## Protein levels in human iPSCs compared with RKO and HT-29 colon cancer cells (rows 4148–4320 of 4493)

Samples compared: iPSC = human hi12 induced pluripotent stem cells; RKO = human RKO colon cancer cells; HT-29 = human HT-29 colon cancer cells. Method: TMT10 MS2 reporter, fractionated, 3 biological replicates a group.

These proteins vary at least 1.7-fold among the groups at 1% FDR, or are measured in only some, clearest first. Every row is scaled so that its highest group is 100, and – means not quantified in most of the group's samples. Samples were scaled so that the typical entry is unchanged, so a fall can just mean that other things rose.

- ODF2 Outer dense fiber protein 2 [Q5BJF6]	iPSC = 49, RKO = 100, HT-29 = 60
- FBXW2 F-box/WD repeat-containing protein 2 [Q9UKT8]	iPSC = 67, RKO = 100, HT-29 = 49
- SIPA1 Signal-induced proliferation-associated protein 1 [Q96FS4]	iPSC = 97, RKO = 56, HT-29 = 100
- NUDT16 U8 snoRNA-decapping enzyme [Q96DE0]	iPSC = 69, RKO = 100, HT-29 = 51
- LTO1 Protein LTO1 homolog [Q8WV07]	iPSC = 87, RKO = 52, HT-29 = 100
- TM9SF4 Transmembrane 9 superfamily member 4 [Q92544]	iPSC = 100, RKO = 49, HT-29 = 88
- APOL2 Apolipoprotein L2 [Q9BQE5]	iPSC = 82, RKO = 100, HT-29 = 57
- PDCL3 Phosducin-like protein 3 [Q9H2J4]	iPSC = 100, RKO = 93, HT-29 = 54
- MMAA Methylmalonic aciduria type A protein, mitochondrial [Q8IVH4]	iPSC = 61, RKO = 45, HT-29 = 100
- TLCD3A TLC domain-containing protein 3A [Q8TBR7]	iPSC = 88, RKO = 100, HT-29 = 51
- RBBP8 DNA endonuclease RBBP8 [Q99708]	iPSC = 100, RKO = 90, HT-29 = 52
- WDR35 WD repeat-containing protein 35 [Q9P2L0]	iPSC = 55, RKO = 100, HT-29 = 50
- MRPL40 Large ribosomal subunit protein mL40 [Q9NQ50]	iPSC = 53, RKO = 84, HT-29 = 100
- UTP25 U3 small nucleolar RNA-associated protein 25 homolog [Q68CQ4]	iPSC = 69, RKO = 100, HT-29 = 52
- EYA3 Protein phosphatase EYA3 [Q99504]	iPSC = 100, RKO = 55, HT-29 = 66
- STYX Serine/threonine/tyrosine-interacting protein [Q8WUJ0]	iPSC = 100, RKO = 42, HT-29 = 39
- FXN Frataxin, mitochondrial [Q16595]	iPSC = 49, RKO = 100, HT-29 = 58
- DALRD3 DALR anticodon-binding domain-containing protein 3 [Q5D0E6]	iPSC = 100, RKO = 49, HT-29 = 63
- HEATR6 HEAT repeat-containing protein 6 [Q6AI08]	iPSC = 100, RKO = 81, HT-29 = 56
- DHDDS Dehydrodolichyl diphosphate synthase complex subunit DHDDS [Q86SQ9]	iPSC = 100, RKO = 63, HT-29 = 51
- CEP43 Centrosomal protein 43 [O95684]	iPSC = 58, RKO = 61, HT-29 = 100
- KTI12 Protein KTI12 homolog [Q96EK9]	iPSC = 68, RKO = 100, HT-29 = 55
- DYRK1A Dual specificity tyrosine-phosphorylation-regulated kinase 1A [Q13627]	iPSC = 95, RKO = 57, HT-29 = 100
- STX6 Syntaxin-6 [O43752]	iPSC = 100, RKO = 56, HT-29 = 67
- CHD6 Chromodomain-helicase-DNA-binding protein 6 [Q8TD26]	iPSC = 100, RKO = 79, HT-29 = 48
- SLC35B2 Adenosine 3'-phospho 5'-phosphosulfate transporter 1 [Q8TB61]	iPSC = 52, RKO = 95, HT-29 = 100
- ZBTB2 Zinc finger and BTB domain-containing protein 2 [Q8N680]	iPSC = 100, RKO = 54, HT-29 = 92
- ZNHIT6 Box C/D snoRNA protein 1 [Q9NWK9]	iPSC = 77, RKO = 100, HT-29 = 57
- CTDSPL2 CTD small phosphatase-like protein 2 [Q05D32]	iPSC = 69, RKO = 56, HT-29 = 100
- TTC17 Tetratricopeptide repeat protein 17 [Q96AE7]	iPSC = 100, RKO = 57, HT-29 = 83
- GFOD2 Glucose-fructose oxidoreductase domain-containing protein 2 [Q3B7J2]	iPSC = 90, RKO = 47, HT-29 = 100
- UQCR10 Cytochrome b-c1 complex subunit 9 [Q9UDW1]	iPSC = 87, RKO = 100, HT-29 = 46
- E2F5 Transcription factor E2F5 [Q15329]	iPSC = 100, RKO = 55, HT-29 = 79
- PITPNM1 Membrane-associated phosphatidylinositol transfer protein 1 [O00562]	iPSC = 60, RKO = 100, HT-29 = 46
- ERI3 ERI1 exoribonuclease 3 [O43414]	iPSC = 66, RKO = 100, HT-29 = 51
- AKIRIN1/AKIRIN2 Akirin-1 [Q9H9L7]	iPSC = 100, RKO = 41, HT-29 = 81
- MOCOS Molybdenum cofactor sulfurase [Q96EN8]	iPSC = 49, RKO = 100, HT-29 = 49
- UNK RING finger protein unkempt homolog [Q9C0B0]	iPSC = 65, RKO = 50, HT-29 = 100
- MPI Mannose-6-phosphate isomerase [P34949]	iPSC = 43, RKO = 63, HT-29 = 100
- WDR76 WD repeat-containing protein 76 [Q9H967]	iPSC = 53, RKO = 100, HT-29 = 69
- H2AX Histone H2AX [P16104]	iPSC = 69, RKO = 56, HT-29 = 100
- NDUFS2 NADH dehydrogenase [ubiquinone] iron-sulfur protein 2, mitochondrial [O75306]	iPSC = 78, RKO = 100, HT-29 = 53
- UBE2R2 Ubiquitin-conjugating enzyme E2 R2 [Q712K3]	iPSC = 81, RKO = 57, HT-29 = 100
- MRPS25 Small ribosomal subunit protein mS25 [P82663]	iPSC = 68, RKO = 54, HT-29 = 100
- SCARB2 Lysosome membrane protein 2 [Q14108]	iPSC = 56, RKO = 88, HT-29 = 100
- CERS2 Ceramide synthase 2 [Q96G23]	iPSC = 56, RKO = 60, HT-29 = 100
- CEBPZ CCAAT/enhancer-binding protein zeta [Q03701]	iPSC = 100, RKO = 56, HT-29 = 60
- DTD1 D-aminoacyl-tRNA deacylase 1 [Q8TEA8]	iPSC = 100, RKO = 99, HT-29 = 56
- SAMM50 Sorting and assembly machinery component 50 homolog [Q9Y512]	iPSC = 84, RKO = 100, HT-29 = 56
- PBX1/PBX3 Pre-B-cell leukemia transcription factor 1 [P40424]	iPSC = 90, RKO = 100, HT-29 = 51
- ZFPL1 Zinc finger protein-like 1 [O95159]	iPSC = 47, RKO = 100, HT-29 = 53
- ZNF574 Zinc finger protein 574 [Q6ZN55]	iPSC = 86, RKO = 52, HT-29 = 100
- CUL2 Cullin-2 [Q13617]	iPSC = 91, RKO = 100, HT-29 = 56
- PSMB4 Proteasome subunit beta type-4 [P28070]	iPSC = 100, RKO = 82, HT-29 = 50
- ACSF3 Malonate--CoA ligase ACSF3, mitochondrial [Q4G176]	iPSC = 100, RKO = 54, HT-29 = 91
- VKORC1L1 vitamin-K-epoxide reductase (warfarin-sensitive) [A0A3B3ISV4]	iPSC = 82, RKO = 54, HT-29 = 100
- RPL7L1 Ribosomal protein uL30-like [Q6DKI1]	iPSC = 86, RKO = 100, HT-29 = 54
- SHPRH E3 ubiquitin-protein ligase SHPRH [Q149N8]	iPSC = 100, RKO = 86, HT-29 = 44
- SLC5A3 Sodium/myo-inositol cotransporter [P53794]	iPSC = 100, RKO = 93, HT-29 = 52
- RFWD3 E3 ubiquitin-protein ligase RFWD3 [Q6PCD5]	iPSC = 98, RKO = 100, HT-29 = 53
- TK2 Thymidine kinase 2, mitochondrial [O00142]	iPSC = 49, RKO = 100, HT-29 = 99
- FNTA Protein farnesyltransferase/geranylgeranyltransferase type-1 subunit alpha [P49354]	iPSC = 78, RKO = 100, HT-29 = 55
- H4C1 Histone H4 [P62805]	iPSC = 57, RKO = 100, HT-29 = 54
- MAN1A2 Mannosyl-oligosaccharide 1,2-alpha-mannosidase IB [O60476]	iPSC = 63, RKO = 46, HT-29 = 100
- RPL29 Large ribosomal subunit protein eL29 [P47914]	iPSC = 70, RKO = 57, HT-29 = 100
- STT3A Dolichyl-diphosphooligosaccharide--protein glycosyltransferase subunit STT3A [P46977]	iPSC = 86, RKO = 100, HT-29 = 52
- TBC1D22B TBC1 domain family member 22B [Q9NU19]	iPSC = 100, RKO = 59, HT-29 = 54
- ADGRA3 Adhesion G protein-coupled receptor A3 [Q8IWK6]	iPSC = 96, RKO = 48, HT-29 = 100
- TEX2 Testis-expressed protein 2 [Q8IWB9]	iPSC = 51, RKO = 97, HT-29 = 100
- SUV39H2 Histone-lysine N-methyltransferase SUV39H2 [Q9H5I1]	iPSC = 100, RKO = 76, HT-29 = 53
- ERBB4 Receptor tyrosine-protein kinase erbB-4 [Q15303]	iPSC = 78, RKO = 42, HT-29 = 100
- ST6GAL1 Beta-galactoside alpha-2,6-sialyltransferase 1 [P15907]	iPSC = 100, RKO = 45, HT-29 = 56
- ZKSCAN8 Zinc finger protein with KRAB and SCAN domains 8 [Q15776]	iPSC = 96, RKO = 100, HT-29 = 55
- HS1BP3 HCLS1-binding protein 3 [Q53T59]	iPSC = 100, RKO = 56, HT-29 = 97
- THBS1 Thrombospondin-1 [P07996]	iPSC = 100, RKO = 55, HT-29 = 95
- TOP1MT DNA topoisomerase I, mitochondrial [Q969P6]	iPSC = 63, RKO = 100, HT-29 = 51
- PARP9 Protein mono-ADP-ribosyltransferase PARP9 [Q8IXQ6]	iPSC = 54, RKO = 100, HT-29 = 80
- ARMC9 LisH domain-containing protein ARMC9 [Q7Z3E5]	iPSC = 84, RKO = 100, HT-29 = 50
- LAGE3 EKC/KEOPS complex subunit LAGE3 [Q14657]	iPSC = 100, RKO = 94, HT-29 = 54
- HERC1 Probable E3 ubiquitin-protein ligase HERC1 [Q15751]	iPSC = 87, RKO = 54, HT-29 = 100
- TIPRL TIP41-like protein [O75663]	iPSC = 85, RKO = 100, HT-29 = 56
- FADS3 Fatty acid desaturase 3 [Q9Y5Q0]	iPSC = 100, RKO = 92, HT-29 = 52
- MEN1 Menin [O00255]	iPSC = 100, RKO = 53, HT-29 = 67
- DCTPP1 dCTP pyrophosphatase 1 [Q9H773]	iPSC = 58, RKO = 100, HT-29 = 56
- ZNF691 Zinc finger protein 691 [Q5VV52]	iPSC = 100, RKO = 50, HT-29 = 46
- ZBED5 Zinc finger BED domain-containing protein 5 [Q49AG3]	iPSC = 100, RKO = 51, HT-29 = 70
- HEMK2 Methyltransferase HEMK2 [Q9Y5N5]	iPSC = 75, RKO = 57, HT-29 = 100
- KALRN Kalirin [O60229]	iPSC = 57, RKO = 100, HT-29 = 54
- NIFK MKI67 FHA domain-interacting nucleolar phosphoprotein [Q9BYG3]	iPSC = 54, RKO = 100, HT-29 = 70
- TEDC1 Tubulin epsilon and delta complex protein 1 [Q86SX3]	iPSC = 40, RKO = 100, HT-29 = 41
- MYL3/MYL1 Myosin light chain 3 [P08590]	iPSC = 77, RKO = 50, HT-29 = 100
- MED13L Mediator of RNA polymerase II transcription subunit 13-like [Q71F56]	iPSC = 44, RKO = 100, HT-29 = 73
- TYW1B/TYW1 S-adenosyl-L-methionine-dependent tRNA 4-demethylwyosine synthase TYW1B [Q6NUM6]	iPSC = 63, RKO = 100, HT-29 = 52
- MRPS28 Small ribosomal subunit protein bS1m [Q9Y2Q9]	iPSC = 83, RKO = 100, HT-29 = 55
- FOXP4 Forkhead box protein P4 [Q8IVH2]	iPSC = 57, RKO = 62, HT-29 = 100
- RHBDD3 Rhomboid domain-containing protein 3 [Q9Y3P4]	iPSC = 100, RKO = 61, HT-29 = 49
- POT1 Protection of telomeres protein 1 [Q9NUX5]	iPSC = 78, RKO = 44, HT-29 = 100
- NGRN Neugrin [Q9NPE2]	iPSC = 53, RKO = 100, HT-29 = 57
- TBL1X F-box-like/WD repeat-containing protein TBL1X [O60907]	iPSC = 70, RKO = 100, HT-29 = 46
- SLC20A2 Sodium-dependent phosphate transporter 2 [Q08357]	iPSC = 96, RKO = 100, HT-29 = 53
- TRAM1 Translocating chain-associated membrane protein 1 [Q15629]	iPSC = 54, RKO = 84, HT-29 = 100
- EIF4E2 Eukaryotic translation initiation factor 4E type 2 [O60573]	iPSC = 100, RKO = 65, HT-29 = 53
- PRR5 Proline-rich protein 5 [P85299]	iPSC = 100, RKO = 69, HT-29 = 56
- ATP2B3 Plasma membrane calcium-transporting ATPase 3 [Q16720]	iPSC = 48, RKO = 100, HT-29 = 74
- SAMD4B Protein Smaug homolog 2 [Q5PRF9]	iPSC = 88, RKO = 100, HT-29 = 51
- COA1 Cytochrome c oxidase assembly factor 1 homolog [Q9GZY4]	iPSC = 100, RKO = 57, HT-29 = 68
- PLCD1 1-phosphatidylinositol 4,5-bisphosphate phosphodiesterase delta-1 [P51178]	iPSC = 100, RKO = 48, HT-29 = 83
- PCGF2 Polycomb group RING finger protein 2 [P35227]	iPSC = 100, RKO = 77, HT-29 = 50
- DOCK5 Dedicator of cytokinesis protein 5 [Q9H7D0]	iPSC = 47, RKO = 100, HT-29 = 41
- ABRAXAS2 BRISC complex subunit Abraxas 2 [Q15018]	iPSC = 67, RKO = 54, HT-29 = 100
- RAB23 Ras-related protein Rab-23 [Q9ULC3]	iPSC = 56, RKO = 100, HT-29 = 66
- NTAN1 Protein N-terminal asparagine amidohydrolase [Q96AB6]	iPSC = 100, RKO = 80, HT-29 = 57
- CIAO3 Cytosolic iron-sulfur assembly component 3 [Q9H6Q4]	iPSC = 56, RKO = 54, HT-29 = 100
- FLYWCH2 FLYWCH family member 2 [Q96CP2]	iPSC = 51, RKO = 100, HT-29 = 69
- NOPCHAP1 NOP protein chaperone 1 [Q8N5I9]	iPSC = 100, RKO = 78, HT-29 = 57
- ANGEL2 Protein angel homolog 2 [Q5VTE6]	iPSC = 74, RKO = 100, HT-29 = 42
- MRPL10 Large ribosomal subunit protein uL10m [Q7Z7H8]	iPSC = 78, RKO = 55, HT-29 = 100
- PEX11B Peroxisomal membrane protein 11B [O96011]	iPSC = 55, RKO = 100, HT-29 = 82
- CIAO2A Cytosolic iron-sulfur assembly component 2A [Q9H5X1]	iPSC = 55, RKO = 66, HT-29 = 100
- PECR Peroxisomal trans-2-enoyl-CoA reductase [Q9BY49]	iPSC = 78, RKO = 56, HT-29 = 100
- ARL1 ADP-ribosylation factor-like protein 1 [P40616]	iPSC = 59, RKO = 100, HT-29 = 55
- ATP5MK ATP synthase F(0) complex subunit k, mitochondrial [Q96IX5]	iPSC = 71, RKO = 100, HT-29 = 49
- RINT1 RAD50-interacting protein 1 [Q6NUQ1]	iPSC = 74, RKO = 100, HT-29 = 55
- RBM24/RBM38 RNA-binding protein 24 [Q9BX46]	iPSC = 71, RKO = 100, HT-29 = 57
- PLSCR3 Phospholipid scramblase 3 [Q9NRY6]	iPSC = 89, RKO = 100, HT-29 = 48
- KHDC4 KH homology domain-containing protein 4 [Q7Z7F0]	iPSC = 100, RKO = 65, HT-29 = 56
- WDR41 WD repeat-containing protein 41 [Q9HAD4]	iPSC = 65, RKO = 100, HT-29 = 52
- KLHDC10 Kelch domain-containing protein 10 [Q6PID8]	iPSC = 43, RKO = 100, HT-29 = 56
- PAGR1 PAXIP1-associated glutamate-rich protein 1 [Q9BTK6]	iPSC = 99, RKO = 51, HT-29 = 100
- ABCF3 ATP-binding cassette sub-family F member 3 [Q9NUQ8]	iPSC = 75, RKO = 100, HT-29 = 57
- ATP6AP1 V-type proton ATPase subunit S1 [Q15904]	iPSC = 49, RKO = 100, HT-29 = 63
- AP3M1 AP-3 complex subunit mu-1 [Q9Y2T2]	iPSC = 72, RKO = 57, HT-29 = 100
- TOP3A DNA topoisomerase 3-alpha [Q13472]	iPSC = 100, RKO = 83, HT-29 = 47
- METAP1D Methionine aminopeptidase 1D, mitochondrial [Q6UB28]	iPSC = 53, RKO = 44, HT-29 = 100
- CLSTN3 Calsyntenin-3 [Q9BQT9]	iPSC = 100, RKO = 70, HT-29 = 57
- COMMD8 COMM domain-containing protein 8 [Q9NX08]	iPSC = 48, RKO = 68, HT-29 = 100
- SCLY Selenocysteine lyase [Q96I15]	iPSC = 100, RKO = 56, HT-29 = 57
- DLAT Dihydrolipoyllysine-residue acetyltransferase component of pyruvate dehydrogenase complex, mitochondrial [P10515]	iPSC = 90, RKO = 54, HT-29 = 100
- KCTD18 BTB/POZ domain-containing protein KCTD18 [Q6PI47]	iPSC = 100, RKO = 91, HT-29 = 48
- CLK1 Dual specificity protein kinase CLK1 [P49759]	iPSC = 66, RKO = 100, HT-29 = 51
- DENND10/DENND10P1 DENN domain-containing protein 10 [Q8TCE6]	iPSC = 90, RKO = 53, HT-29 = 100
- DAB2 Disabled homolog 2 [P98082]	iPSC = 81, RKO = 53, HT-29 = 100
- RUNX2/RUNX3 Runt-related transcription factor 2 [Q13950]	iPSC = 43, RKO = 80, HT-29 = 100
- CSNK2A1/CSNK2A3 Casein kinase II subunit alpha [P68400]	iPSC = 73, RKO = 100, HT-29 = 55
- GUF1 Translation factor GUF1, mitochondrial [Q8N442]	iPSC = 100, RKO = 57, HT-29 = 73
- FAM171A2 Protein FAM171A2 [A8MVW0]	iPSC = 100, RKO = 54, HT-29 = –
- KLHL25 Kelch-like protein 25 [Q9H0H3]	iPSC = 100, RKO = 62, HT-29 = 56
- ALCAM CD166 antigen [Q13740]	iPSC = 84, RKO = 100, HT-29 = 58
- KLHL26 Kelch-like protein 26 [Q53HC5]	iPSC = 69, RKO = 100, HT-29 = 50
- YRDC Threonylcarbamoyl-AMP synthase [Q86U90]	iPSC = 53, RKO = 100, HT-29 = 65
- ZNF440 Zinc finger protein 440 [Q8IYI8]	iPSC = 50, RKO = 48, HT-29 = 100
- RMC1 Regulator of MON1-CCZ1 complex [Q96DM3]	iPSC = 53, RKO = 100, HT-29 = 87
- ERICH1 Glutamate-rich protein 1 [Q86X53]	iPSC = 78, RKO = 100, HT-29 = 48
- SLC25A20 Mitochondrial carnitine/acylcarnitine carrier protein [O43772]	iPSC = 52, RKO = 100, HT-29 = 57
- KIFBP KIF-binding protein [Q96EK5]	iPSC = 75, RKO = 100, HT-29 = 53
- TAF2 Transcription initiation factor TFIID subunit 2 [Q6P1X5]	iPSC = 61, RKO = 100, HT-29 = 53
- SLC12A9 Solute carrier family 12 member 9 [Q9BXP2]	iPSC = 51, RKO = 43, HT-29 = 100
- NELFCD Negative elongation factor C/D [Q8IXH7]	iPSC = 55, RKO = 100, HT-29 = 74
- TPRG1L Tumor protein p63-regulated gene 1-like protein [Q5T0D9]	iPSC = 47, RKO = 100, HT-29 = 73
- ZNF280D Zinc finger protein 280D [Q6N043]	iPSC = 78, RKO = 54, HT-29 = 100
- SETMAR Histone-lysine N-methyltransferase SETMAR [Q53H47]	iPSC = 84, RKO = 100, HT-29 = 56
- CCDC80 Coiled-coil domain-containing protein 80 [Q76M96]	iPSC = 82, RKO = 100, HT-29 = 47
- CLPTM1L Lipid scramblase CLPTM1L [Q96KA5]	iPSC = 58, RKO = 69, HT-29 = 100
- PPP1R35 Protein phosphatase 1 regulatory subunit 35 [Q8TAP8]	iPSC = 69, RKO = 52, HT-29 = 100
- EIF3E Eukaryotic translation initiation factor 3 subunit E [P60228]	iPSC = 58, RKO = 100, HT-29 = 69
- LAMTOR4 Ragulator complex protein LAMTOR4 [Q0VGL1]	iPSC = 52, RKO = 88, HT-29 = 100
- SNTB2 Beta-2-syntrophin [Q13425]	iPSC = 68, RKO = 100, HT-29 = 57
- SHKBP1 SH3KBP1-binding protein 1 [Q8TBC3]	iPSC = 52, RKO = 100, HT-29 = 97
- ALG2 Alpha-1,3/1,6-mannosyltransferase ALG2 [Q9H553]	iPSC = 96, RKO = 100, HT-29 = 52
- ATXN7L3 Ataxin-7-like protein 3 [Q14CW9]	iPSC = 89, RKO = 57, HT-29 = 100
- CYB5R4 Cytochrome b5 reductase 4 [Q7L1T6]	iPSC = 52, RKO = 100, HT-29 = 79
- GALNS N-acetylgalactosamine-6-sulfatase [P34059]	iPSC = 61, RKO = 100, HT-29 = 55
- CAMKMT Calmodulin-lysine N-methyltransferase [Q7Z624]	iPSC = 71, RKO = 55, HT-29 = 100